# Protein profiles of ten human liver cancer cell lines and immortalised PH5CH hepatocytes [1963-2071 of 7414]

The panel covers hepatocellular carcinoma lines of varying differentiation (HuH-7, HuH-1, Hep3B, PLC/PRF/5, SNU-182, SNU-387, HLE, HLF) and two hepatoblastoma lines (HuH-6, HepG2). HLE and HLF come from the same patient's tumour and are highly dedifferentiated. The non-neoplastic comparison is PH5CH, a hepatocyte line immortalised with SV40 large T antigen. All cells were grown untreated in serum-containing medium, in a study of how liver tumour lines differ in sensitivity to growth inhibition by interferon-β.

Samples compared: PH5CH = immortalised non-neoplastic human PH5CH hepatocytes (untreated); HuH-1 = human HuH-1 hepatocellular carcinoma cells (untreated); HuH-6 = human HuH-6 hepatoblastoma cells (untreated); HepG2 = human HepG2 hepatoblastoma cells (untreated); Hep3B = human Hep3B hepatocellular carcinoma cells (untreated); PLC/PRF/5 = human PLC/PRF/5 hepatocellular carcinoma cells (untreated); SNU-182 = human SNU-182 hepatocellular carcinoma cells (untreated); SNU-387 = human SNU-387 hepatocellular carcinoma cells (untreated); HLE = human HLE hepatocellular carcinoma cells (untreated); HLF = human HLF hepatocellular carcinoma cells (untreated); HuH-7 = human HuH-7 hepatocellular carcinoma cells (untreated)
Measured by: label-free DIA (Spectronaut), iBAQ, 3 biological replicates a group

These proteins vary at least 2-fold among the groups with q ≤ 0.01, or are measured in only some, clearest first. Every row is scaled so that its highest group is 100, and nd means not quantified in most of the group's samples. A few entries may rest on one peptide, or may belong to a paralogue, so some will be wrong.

| gene | description | PH5CH | HuH-1 | HuH-6 | HepG2 | Hep3B | PLC/PRF/5 | SNU-182 | SNU-387 | HLE | HLF | HuH-7 |
| --- | --- | --- | --- | --- | --- | --- | --- | --- | --- | --- | --- | --- |
| C2CD2L | Phospholipid transfer protein C2CD2L | 27 | 7 | 2 | 27 | 3 | 100 | 34 | 6 | 9 | 26 | 19 |
| IKBKB | Inhibitor of nuclear factor kappa-B kinase subunit beta | 76 | 36 | 15 | 45 | 85 | 100 | 37 | 49 | 74 | 62 | 25 |
| NDUFS5 | NADH dehydrogenase [ubiquinone] iron-sulfur protein 5 | 24 | 45 | 36 | 100 | 32 | 40 | 40 | 56 | 34 | 31 | 39 |
| RICTOR | Rapamycin-insensitive companion of mTOR | 48 | 51 | 14 | 40 | 57 | 33 | 100 | 56 | 16 | 15 | 83 |
| L2HGDH | L-2-hydroxyglutarate dehydrogenase, mitochondrial | 31 | 100 | 49 | 30 | 39 | 51 | 43 | 24 | 23 | 20 | 52 |
| ECHS1 | Enoyl-CoA hydratase, mitochondrial | 38 | 100 | 28 | 54 | 26 | 38 | 26 | 40 | 24 | 23 | 36 |
| QPCTL | Glutaminyl-peptide cyclotransferase-like protein | 17 | 22 | 19 | 67 | 27 | 100 | 36 | 53 | 32 | 32 | 28 |
| GNB1L | Guanine nucleotide-binding protein subunit beta-like protein 1 | 21 | 24 | 16 | 14 | 16 | 9 | 100 | 12 | 13 | 22 | 35 |
| POLR3E | DNA-directed RNA polymerase III subunit RPC5 | 34 | 31 | 39 | 100 | 37 | 43 | 25 | 10 | 45 | 48 | 24 |
| SPTBN1 | Spectrin beta chain, non-erythrocytic 1 | 37 | 42 | 68 | 78 | 100 | 41 | 48 | 47 | 24 | 30 | 98 |
| MID1 | E3 ubiquitin-protein ligase Midline-1 | 28 | 11 | 5 | 2 | 8 | 100 | 18 | 11 | 64 | 38 | 12 |
| FOXJ2 | Forkhead box protein J2 | 77 | 2 | 20 | 6 | 5 | 14 | 13 | 100 | 83 | 48 | 10 |
| PIP4K2A | Phosphatidylinositol 5-phosphate 4-kinase type-2 alpha | 25 | 51 | 22 | 59 | 59 | 52 | 34 | 100 | 65 | 65 | 38 |
| TMEM9 | Proton-transporting V-type ATPase complex assembly regulator TMEM9 | 40 | 9 | 50 | 21 | 26 | 100 | 27 | 19 | 31 | 34 | 48 |
| ABHD16A | Phosphatidylserine lipase ABHD16A | 26 | 19 | 30 | 37 | 25 | 100 | 60 | 82 | 37 | 37 | 53 |
| RHOG | Rho-related GTP-binding protein RhoG | 59 | 51 | 46 | 31 | 71 | 41 | 29 | 100 | 59 | 72 | 18 |
| AGTPBP1 | Cytosolic carboxypeptidase 1 | 17 | 12 | 100 | 17 | 5 | 2 | 26 | 21 | 23 | 8 | 49 |
| NUDT8 | Mitochondrial coenzyme A diphosphatase NUDT8 | 7 | 42 | 50 | 100 | 25 | 37 | 13 | 59 | 11 | 8 | 25 |
| FKBP5 | Peptidyl-prolyl cis-trans isomerase FKBP5 | 46 | 50 | 19 | 100 | 53 | 80 | 40 | 27 | 43 | 50 | 29 |
| GPHN | Gephyrin | 28 | 37 | 43 | 100 | 49 | 74 | nd | nd | 61 | 71 | 41 |
| RAB3IL1 | Guanine nucleotide exchange factor for Rab-3A | 4 | 26 | 95 | 20 | 6 | 100 | 20 | nd | 4 | 2 | 33 |
| SCAMP3 | Secretory carrier-associated membrane protein 3 | 58 | 86 | 35 | 42 | 72 | 100 | 25 | 73 | 58 | 61 | 74 |
| SLC38A1 | Sodium-coupled neutral amino acid symporter 1 | 100 | 29 | 38 | 51 | 74 | 95 | 6 | nd | 49 | 42 | 86 |
| ANK3 | Ankyrin-3 | 4 | 92 | 56 | 1 | 33 | <1 | 41 | 2 | 4 | 100 | 12 |
| FITM2 | Acyl-coenzyme A diphosphatase FITM2 | 17 | 70 | 6 | 97 | 3 | 61 | nd | 78 | 82 | 100 | 35 |
| TOP2B | DNA topoisomerase 2-beta | 31 | 41 | 48 | 64 | 100 | 43 | 71 | 23 | 34 | 33 | 42 |
| ERBIN | Erbin | 60 | 33 | 10 | 10 | 19 | 15 | 36 | 50 | 100 | 75 | 15 |
| LRRC20 | Leucine-rich repeat-containing protein 20 | 69 | 14 | 9 | 14 | 13 | 14 | 16 | 13 | 100 | 49 | 16 |
| AP1S2 | AP-1 complex subunit sigma-2 | 34 | 13 | 7 | 32 | 16 | 55 | 100 | 75 | 31 | 63 | 27 |
| MDK | Midkine | 2 | 2 | 55 | 93 | 46 | 100 | 19 | nd | nd | nd | 40 |
| RAMAC | RNA guanine-N7 methyltransferase activating subunit | 56 | 89 | 40 | 55 | 21 | 61 | 100 | 46 | 50 | 50 | 72 |
| RAB3A | Ras-related protein Rab-3A | 18 | 4 | 5 | 12 | 7 | 16 | 100 | 11 | 4 | 7 | 10 |
| NAGA | Alpha-N-acetylgalactosaminidase | 33 | 20 | 100 | 92 | 16 | 92 | 31 | 91 | 40 | 42 | 48 |
| HJURP | Holliday junction recognition protein | 81 | 35 | 100 | 9 | 47 | 17 | 23 | 100 | 66 | 81 | 17 |
| GALC | Galactocerebrosidase | nd | nd | nd | nd | 6 | 4 | 100 | 4 | 5 | 9 | 20 |
| NAT8 | N-acetyltransferase 8 | nd | nd | 12 | 8 | 100 | 68 | nd | nd | nd | nd | 36 |
| MCM4 | DNA replication licensing factor MCM4 | 81 | 76 | 76 | 35 | 100 | 46 | 42 | 29 | 88 | 87 | 92 |
| BNC2 | Zinc finger protein basonuclin-2 | nd | nd | 11 | 6 | 35 | 23 | 4 | nd | 23 | 20 | 100 |
| CELF2 | CUGBP Elav-like family member 2 | 12 | 7 | 97 | 4 | 10 | 6 | 100 | nd | 14 | 8 | nd |
| C15orf40 | UPF0235 protein C15orf40 | 40 | 100 | 18 | 14 | 66 | 43 | 10 | 12 | 41 | 39 | 37 |
| GINS1 | DNA replication complex GINS protein PSF1 | 100 | 43 | 39 | 26 | 15 | 15 | 24 | 17 | 92 | 58 | 40 |
| CTNNA1 | Catenin alpha-1 | 70 | 51 | 100 | 25 | 62 | 51 | 83 | 91 | 59 | 67 | 41 |
| ESYT2 | Extended synaptotagmin-2 | 38 | 33 | 46 | 27 | 18 | 54 | 43 | 100 | 19 | 24 | 25 |
| SLC27A1 | Long-chain fatty acid transport protein 1 | 21 | 14 | 17 | 29 | 3 | 28 | 22 | 100 | 12 | 14 | 13 |
| DIAPH3 | Protein diaphanous homolog 3 | 100 | 10 | 30 | 10 | 6 | 31 | 31 | 35 | 12 | 21 | 28 |
| TMED3 | Transmembrane emp24 domain-containing protein 3 | 25 | 11 | 100 | 49 | 66 | 69 | 30 | 34 | 14 | 16 | 27 |
| CUL7 | Cullin-7 | 27 | 11 | 22 | 100 | 50 | 29 | 33 | 59 | 48 | 77 | 24 |
| SLC29A3 | Equilibrative nucleoside transporter 3 | nd | 100 | 9 | 23 | 29 | 33 | nd | nd | nd | nd | 73 |
| CHST13 | Carbohydrate sulfotransferase 13 | nd | 22 | 8 | 24 | 100 | 2 | nd | nd | nd | nd | 42 |
| SEC63 | Translocation protein SEC63 homolog | 29 | 39 | 31 | 46 | 44 | 100 | 24 | 66 | 43 | 43 | 53 |
| ACAA2 | 3-ketoacyl-CoA thiolase, mitochondrial | 36 | 92 | 68 | 100 | 75 | 23 | 42 | 86 | 21 | 26 | 62 |
| SPTLC2 | Serine palmitoyltransferase 2 | 72 | 13 | 50 | 38 | 14 | 38 | 78 | 28 | 90 | 100 | 8 |
| UBLCP1 | Ubiquitin-like domain-containing CTD phosphatase 1 | 28 | 26 | 41 | 35 | 31 | 36 | 100 | 67 | 62 | 48 | 18 |
| HADHB | Trifunctional enzyme subunit beta, mitochondrial | 24 | 47 | 35 | 100 | 23 | 69 | 55 | 47 | 41 | 34 | 36 |
| MYO1B | Unconventional myosin-Ib | 48 | 100 | 61 | 58 | 59 | 43 | 73 | 47 | 25 | 27 | 69 |
| PPFIBP1 | Liprin-beta-1 | 34 | 18 | 29 | 23 | 39 | 31 | 58 | 100 | 32 | 27 | 33 |
| GNAI1 | Guanine nucleotide-binding protein G(i) subunit alpha-1 | 44 | 41 | 32 | 27 | 65 | 22 | 83 | 100 | 48 | 47 | 35 |
| ITPRID2 | Protein ITPRID2 | 16 | 29 | 38 | 28 | 51 | 40 | 51 | 100 | 27 | 24 | 22 |
| NPEPL1 | Probable aminopeptidase NPEPL1 | 24 | 42 | nd | nd | 16 | nd | 100 | 59 | 3 | nd | 16 |
| PITRM1 | Presequence protease, mitochondrial | 62 | 56 | 65 | 48 | 26 | 58 | 63 | 100 | 39 | 43 | 24 |
| MFF | Mitochondrial fission factor | 15 | 18 | 100 | 30 | 16 | 17 | 31 | 26 | 18 | 21 | 22 |
| NADSYN1 | Glutamine-dependent NAD(+) synthetase | 12 | 57 | 50 | 86 | 21 | 51 | 47 | 100 | 26 | 25 | 39 |
| ITGB3 | Integrin beta-3 | 12 | 3 | nd | nd | 3 | nd | 42 | 100 | 23 | 20 | nd |
| BIN3 | Bridging integrator 3 | 52 | 16 | 35 | 15 | 11 | 29 | 33 | 74 | 100 | 77 | 40 |
| LYRM2 | LYR motif-containing protein 2 | 28 | 50 | nd | 52 | 43 | 100 | 14 | 39 | 51 | 81 | 30 |
| IFNGR1 | Interferon gamma receptor 1 | 20 | 54 | 11 | 100 | 37 | 29 | 22 | 28 | nd | 5 | 38 |
| PIN1 | Peptidyl-prolyl cis-trans isomerase NIMA-interacting 1 | 100 | 31 | 16 | 29 | 60 | 23 | 87 | 66 | 57 | 52 | 92 |
| LONP2 | Lon protease homolog 2, peroxisomal | 35 | 12 | 41 | 100 | 28 | 44 | 39 | 41 | 33 | 30 | 35 |
| NGEF | Ephexin-1 | nd | 17 | nd | 51 | 100 | 9 | nd | nd | nd | nd | nd |
| HSDL2 | Hydroxysteroid dehydrogenase-like protein 2 | 23 | 90 | 69 | 100 | 51 | 49 | 26 | 75 | 28 | 31 | 63 |
| TACC1 | Transforming acidic coiled-coil-containing protein 1 | 67 | 18 | 51 | 21 | 49 | 46 | 28 | 56 | 56 | 51 | 100 |
| WRN | Bifunctional 3'-5' exonuclease/ATP-dependent helicase WRN | 33 | 6 | 11 | 42 | 77 | 91 | 8 | 18 | 21 | 15 | 100 |
| NUDT16 | U8 snoRNA-decapping enzyme | 47 | 59 | 100 | 34 | 50 | 16 | 31 | 41 | 38 | 43 | 47 |
| KATNAL1 | Katanin p60 ATPase-containing subunit A-like 1 | 50 | 17 | nd | 19 | 17 | 12 | 100 | 89 | 89 | 90 | 23 |
| CPNE2 | Copine-2 | 55 | 29 | 40 | 14 | 13 | 11 | 39 | 100 | 96 | 59 | 21 |
| DOCK5 | Dedicator of cytokinesis protein 5 | 100 | 8 | 10 | 50 | 32 | 35 | 16 | 75 | 85 | 35 | 18 |
| ATP13A3 | Polyamine-transporting ATPase 13A3 | 29 | 55 | 37 | 16 | 100 | 2 | 35 | 80 | 54 | 48 | 48 |
| CHST14 | Carbohydrate sulfotransferase 14 | 100 | 13 | 21 | 39 | 40 | 45 | 58 | 53 | 39 | 58 | 17 |
| MAP4K4 | Mitogen-activated protein kinase kinase kinase kinase 4 | 12 | 8 | 100 | 32 | 35 | 7 | 16 | 18 | 7 | 10 | 27 |
| ERCC4 | DNA repair endonuclease XPF | 61 | 29 | 9 | 29 | 18 | 100 | 36 | 37 | 40 | 74 | 12 |
| SNX8 | Sorting nexin-8 | 72 | 29 | 100 | 37 | 29 | 29 | 32 | 23 | 84 | 90 | 17 |
| ANTXR2 | Anthrax toxin receptor 2 | 13 | nd | 6 | 32 | 13 | 7 | 17 | 73 | 6 | 9 | 100 |
| ERCC1 | DNA excision repair protein ERCC-1 | 40 | 19 | 5 | 28 | 31 | 30 | 24 | 48 | 77 | 100 | 15 |
| FMO4 | Dimethylaniline monooxygenase [N-oxide-forming] 4 | 10 | 100 | 14 | 2 | 3 | nd | 4 | 14 | <1 | <1 | 10 |
| GRB10 | Growth factor receptor-bound protein 10 | 80 | 22 | 100 | 22 | 69 | 10 | 58 | 71 | 14 | 8 | 73 |
| TGFBR1 | TGF-beta receptor type-1 | 12 | 3 | 13 | 8 | 2 | 10 | 78 | 100 | 1 | 9 | 6 |
| SEC23A | Protein transport protein Sec23A | 39 | 95 | 24 | 100 | 52 | 86 | 73 | 66 | 27 | 31 | 95 |
| SLC30A6 | Zinc transporter 6 | 12 | 32 | 16 | 20 | 15 | 64 | 33 | 100 | 35 | 39 | 20 |
| JUND | Transcription factor JunD | 100 | 25 | 46 | 48 | 26 | 12 | 46 | 96 | 41 | 55 | 56 |
| GM2A | Ganglioside GM2 activator | 16 | 16 | 81 | 24 | 6 | 38 | 100 | 36 | 51 | 22 | 13 |
| PREPL | Prolyl endopeptidase-like | 35 | 47 | 34 | 53 | 37 | 36 | 100 | 14 | 63 | 89 | 21 |
| UHRF1 | E3 ubiquitin-protein ligase UHRF1 | 69 | 34 | 33 | 84 | 49 | 15 | 16 | 45 | 84 | 100 | 48 |
| TMEM123 | Porimin | 31 | 15 | 100 | 30 | 40 | 12 | 15 | 58 | 51 | 45 | 56 |
| SLC2A4 | Solute carrier family 2, facilitated glucose transporter member 4 | nd | 15 | 100 | 100 | 16 | 14 | 5 | nd | nd | nd | 32 |
| TSC22D2 | TSC22 domain family protein 2 | 34 | 6 | 16 | 4 | 19 | 4 | 32 | 22 | 100 | 20 | 18 |
| MTMR9 | Myotubularin-related protein 9 | 47 | 31 | 31 | 18 | 35 | 35 | 34 | 100 | 49 | 46 | 10 |
| GPD1L | Glycerol-3-phosphate dehydrogenase 1-like protein | 21 | 28 | 24 | 56 | 100 | 25 | 16 | 92 | 20 | 12 | 85 |
| GTPBP3 | 5-taurinomethyluridine-[tRNA] synthase subunit GTPB3, mitochondrial | 73 | 45 | 45 | 100 | 51 | 35 | 40 | 32 | 12 | 19 | 92 |
| PPA2 | Inorganic pyrophosphatase 2, mitochondrial | 52 | 100 | 56 | 54 | 53 | 81 | 66 | 46 | 17 | 24 | 47 |
| GTPBP8 | GTP-binding protein 8 | 83 | 26 | 64 | 47 | 100 | 21 | 59 | 6 | 25 | 23 | 66 |
| S100A1 | Protein S100-A1 | nd | nd | 2 | 100 | 4 | nd | nd | 4 | nd | nd | nd |
| INAVA | Innate immunity activator protein | 29 | 11 | 100 | 17 | 31 | 25 | 67 | nd | nd | nd | 33 |
| ALKBH8 | tRNA (carboxymethyluridine(34)-5-O)-methyltransferase ALKBH8 | 22 | 23 | 8 | 9 | 21 | 56 | 2 | 4 | 100 | 78 | 5 |
| SMYD2 | N-lysine methyltransferase SMYD2 | 12 | 37 | 100 | 47 | 70 | 29 | 23 | 10 | 8 | 15 | 65 |
| SDF4 | 45 kDa calcium-binding protein | 52 | 14 | 100 | 42 | 39 | 37 | 52 | 69 | 36 | 27 | 57 |
| ERLIN2 | Erlin-2 | 32 | 34 | 51 | 63 | 58 | 100 | 23 | 54 | 45 | 50 | 62 |
| SHARPIN | Sharpin | 29 | 26 | 1 | 100 | 17 | 1 | 45 | 7 | 43 | 43 | 100 |
| FBLN2 | Fibulin-2 | nd | nd | 100 | 5 | nd | nd | 5 | nd | <1 | <1 | 2 |
| SEC24D | Protein transport protein Sec24D | 42 | 47 | 52 | 81 | 54 | 89 | 85 | 100 | 18 | 28 | 88 |